## Human plasma lipid species over time on vegan, omnivore and exclusive enteral nutrition diets with gut microbiota depletion

Healthy adults ate their habitual vegan diet, a controlled omnivore diet, or exclusive enteral nutrition with a fibre-free liquid formula (Modulen). Plasma was drawn at baseline, on day 5, and on days 9, 12 and 15. Those later draws followed oral vancomycin and neomycin on days 6–8 and a polyethylene glycol bowel purge on day 7. Lipids were measured by C8 reversed-phase LC-MS in positive ion mode.

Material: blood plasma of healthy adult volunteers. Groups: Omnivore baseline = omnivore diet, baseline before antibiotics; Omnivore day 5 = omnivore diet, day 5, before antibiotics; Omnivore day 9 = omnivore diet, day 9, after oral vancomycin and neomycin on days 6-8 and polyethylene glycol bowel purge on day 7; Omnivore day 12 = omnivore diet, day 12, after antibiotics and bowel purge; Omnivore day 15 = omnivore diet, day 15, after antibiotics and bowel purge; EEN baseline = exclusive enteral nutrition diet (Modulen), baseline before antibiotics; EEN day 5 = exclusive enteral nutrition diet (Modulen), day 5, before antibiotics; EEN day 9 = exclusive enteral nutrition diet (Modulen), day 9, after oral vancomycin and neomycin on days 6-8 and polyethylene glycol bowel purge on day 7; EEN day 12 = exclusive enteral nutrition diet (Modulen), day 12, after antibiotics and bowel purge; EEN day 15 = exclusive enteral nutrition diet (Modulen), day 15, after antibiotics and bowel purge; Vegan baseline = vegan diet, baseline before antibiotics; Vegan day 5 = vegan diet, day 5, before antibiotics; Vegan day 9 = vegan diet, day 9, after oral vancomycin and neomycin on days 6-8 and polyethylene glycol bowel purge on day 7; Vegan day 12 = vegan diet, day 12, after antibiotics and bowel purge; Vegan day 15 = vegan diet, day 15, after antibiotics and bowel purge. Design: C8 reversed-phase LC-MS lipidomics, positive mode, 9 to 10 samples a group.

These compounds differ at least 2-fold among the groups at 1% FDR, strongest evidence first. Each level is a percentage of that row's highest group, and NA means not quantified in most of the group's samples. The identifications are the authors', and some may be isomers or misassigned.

compound	Omnivore baseline	Omnivore day 5	Omnivore day 9	Omnivore day 12	Omnivore day 15	EEN baseline	EEN day 5	EEN day 9	EEN day 12	EEN day 15	Vegan baseline	Vegan day 5	Vegan day 9	Vegan day 12	Vegan day 15
TG 44:2	4	<1	5	2	1	3	36	100	69	46	<1	<1	<1	<1	<1
TG 44:1	5	2	5	3	2	6	42	100	84	52	1	<1	1	<1	1
TG 51:0	18	20	19	16	18	21	67	100	90	91	1	<1	<1	<1	<1
TG 46:3	13	6	12	6	5	9	47	100	66	54	3	1	5	2	4
TG 52:0	22	25	39	23	30	35	52	100	72	76	4	1	3	5	6
TG 49:2	33	27	28	36	26	29	92	94	100	99	4	4	4	5	4
TG 51:1	31	34	28	35	30	34	81	89	100	87	5	4	4	4	5
TG 46:2	22	7	14	10	7	16	56	100	79	59	6	3	6	3	7
TG 50:0	29	22	35	25	24	33	62	100	88	75	6	3	3	6	8
TG 48:0	23	13	22	18	13	21	51	100	96	64	4	4	3	3	4
TG 49:3	44	39	34	37	33	42	95	91	88	100	8	6	7	6	7
PE 34:0	37	36	28	44	36	45	100	69	94	100	8	10	8	9	9
TG 46:1	20	8	12	11	7	20	56	100	96	59	8	3	7	4	6
PE 36:0	40	51	37	49	47	55	100	73	89	93	10	10	10	10	10
TG 48:1	38	24	25	34	19	35	79	99	100	92	17	8	10	10	10
TG 51:2	44	48	41	56	43	50	98	87	98	100	14	14	13	16	12
TG 48:2	47	28	30	32	23	41	80	100	95	87	20	11	16	12	19
TG 51:3	54	65	50	60	56	55	93	84	87	100	21	16	17	21	15
PC 30:1	45	14	12	22	14	31	91	100	90	87	23	15	13	9	18
PC 30:0	52	33	25	43	28	50	100	87	90	94	24	25	18	17	25
PS 40:6	52	49	45	56	48	43	100	80	94	99	17	20	18	21	18
TG 55:2	56	61	56	48	45	72	80	100	89	98	19	17	18	26	22
TG 48:5	35	8	22	13	15	18	69	100	83	64	10	7	17	10	12
PE P-38:4 or PE O-38:5	62	81	66	75	88	100	45	45	49	49	21	23	26	27	27
TG 54:1	39	42	56	37	37	65	79	95	88	100	14	11	17	22	23
TG 48:3	53	23	30	27	25	38	82	100	86	80	22	13	20	16	24
PE P-36:4 or PE O-36:5	60	89	63	93	100	98	41	50	57	55	27	28	28	30	32
SM 18:1;O2/14:0	75	78	60	59	69	80	100	82	81	96	35	35	33	32	34
CE 14:0	59	46	32	43	38	54	83	68	90	100	27	21	20	20	30
PC 32:1	59	36	37	40	32	60	99	85	94	100	37	39	35	34	36
PE P-36:3 or PE O-36:4	53	56	30	60	66	60	23	18	38	38	53	63	52	100	87
TG 50:2	57	45	46	49	42	61	83	100	94	90	27	25	29	30	26
PE 38:2	69	87	56	68	78	73	100	73	81	100	39	44	33	43	44
TG 52:1	55	54	58	51	47	81	80	99	95	100	21	20	19	26	29
TG 53:3	65	93	71	75	79	72	100	84	91	95	36	32	35	42	32
PI 36:4	46	33	23	31	28	61	92	83	100	96	37	27	31	40	40
TG 50:6	64	26	48	28	32	43	100	86	88	92	25	18	29	25	20
PE P-40:6 or PE O-40:7	87	91	75	78	93	100	67	56	54	54	29	32	31	34	35
LPC 14:0	63	44	32	53	46	60	96	84	98	100	41	38	29	35	42
PC 34:4	58	37	29	41	40	62	100	78	81	83	35	31	24	30	32
TG 50:1	62	42	52	56	39	69	89	97	100	96	24	27	33	28	27
DG 34:0	51	41	51	46	44	61	75	90	94	100	35	29	38	35	35
PC P-38:6 or PC O-38:7	76	94	79	71	80	100	74	67	54	54	36	40	38	35	35
PE P-38:2 or PE O-38:3	94	80	70	68	83	100	57	51	39	46	28	30	31	25	30
TG 48:4	56	23	35	24	25	36	85	100	81	75	24	14	28	20	24
TG 50:5	75	40	54	39	50	54	100	94	86	99	34	29	36	34	30
DG 36:1	56	53	38	41	48	72	78	77	79	100	21	17	18	24	24
TG 50:4	73	57	57	54	54	66	95	100	91	99	45	36	36	36	40
PS 34:0	59	40	25	31	34	90	100	73	85	99	46	47	34	38	39
PI 34:2	63	27	31	31	30	69	100	83	91	96	46	34	43	44	52
PE P-38:6 or PE O-38:7	88	94	76	81	95	100	76	62	68	72	40	38	37	36	45
DG 34:2	58	55	61	49	44	48	92	90	89	100	31	22	31	35	27
TG 55:3	67	99	93	75	81	81	88	100	86	95	49	50	50	63	44
PE P-38:5 or PE O-38:6	77	89	56	72	83	100	49	43	49	53	47	50	45	50	51
PE P-34:2 or PE O-34:3	64	71	34	96	100	73	38	34	90	80	39	40	43	76	58
LPE 18:1	42	30	52	37	41	55	43	47	48	48	79	74	100	94	90
DG 34:1	61	59	50	47	49	62	87	91	88	100	38	32	41	43	33
TG 56:1	42	50	100	65	41	50	44	79	64	70	29	13	30	50	25
TG 54:5	63	60	72	56	61	55	44	42	39	48	78	73	83	100	75
DG 34:3	50	50	38	36	30	43	100	94	93	94	32	21	27	34	19
DG 38:4	51	65	48	40	38	70	84	73	75	100	42	37	28	44	39
TG 52:7	74	42	46	39	45	68	100	76	85	98	42	39	42	46	39
PE P-34:1 or PE O-34:2	61	54	41	68	75	64	39	38	57	56	69	88	67	98	100
PC 38:2	75	70	50	50	60	77	87	75	79	91	86	86	59	84	100
PI 34:0	65	60	39	58	65	62	66	47	67	83	66	97	54	83	100
PE P-36:2 or PE O-36:3	86	77	49	90	100	91	53	47	81	77	63	62	61	81	79
PE 34:2	67	50	36	23	26	51	100	83	91	95	56	45	60	55	61
PE 36:3	52	44	51	32	37	51	68	73	58	57	79	72	89	100	88
PE 36:2	77	66	49	37	46	70	96	75	85	100	74	64	64	74	77
PE P-36:1 or PE O-36:2	85	82	67	94	100	98	50	52	69	62	66	66	76	94	95
PE 36:4	61	46	47	32	37	70	92	100	88	96	61	55	56	45	45
TG 54:6	78	74	76	63	81	75	62	50	54	65	93	80	84	100	76
LPC 18:1	53	49	59	58	55	67	67	61	62	70	95	88	96	100	93
CE 22:6	64	95	99	90	100	87	76	80	55	58	52	68	72	48	55
PE 36:1	63	67	52	38	52	100	72	82	82	93	86	78	84	93	94
LPE 22:0	56	61	46	73	86	71	72	57	72	82	88	89	67	93	100

On the formula diet, triglycerides with short total chains or odd carbon numbers (TG 44:1, TG 44:2, TG 49:2, TG 51:0) rise steeply from day 5. Such fatty acids are typical of milk fat. In vegans these same species are barely detectable, consistent with a diet free of dairy. Several ether-linked PE species are lower in vegans than in the omnivore arm.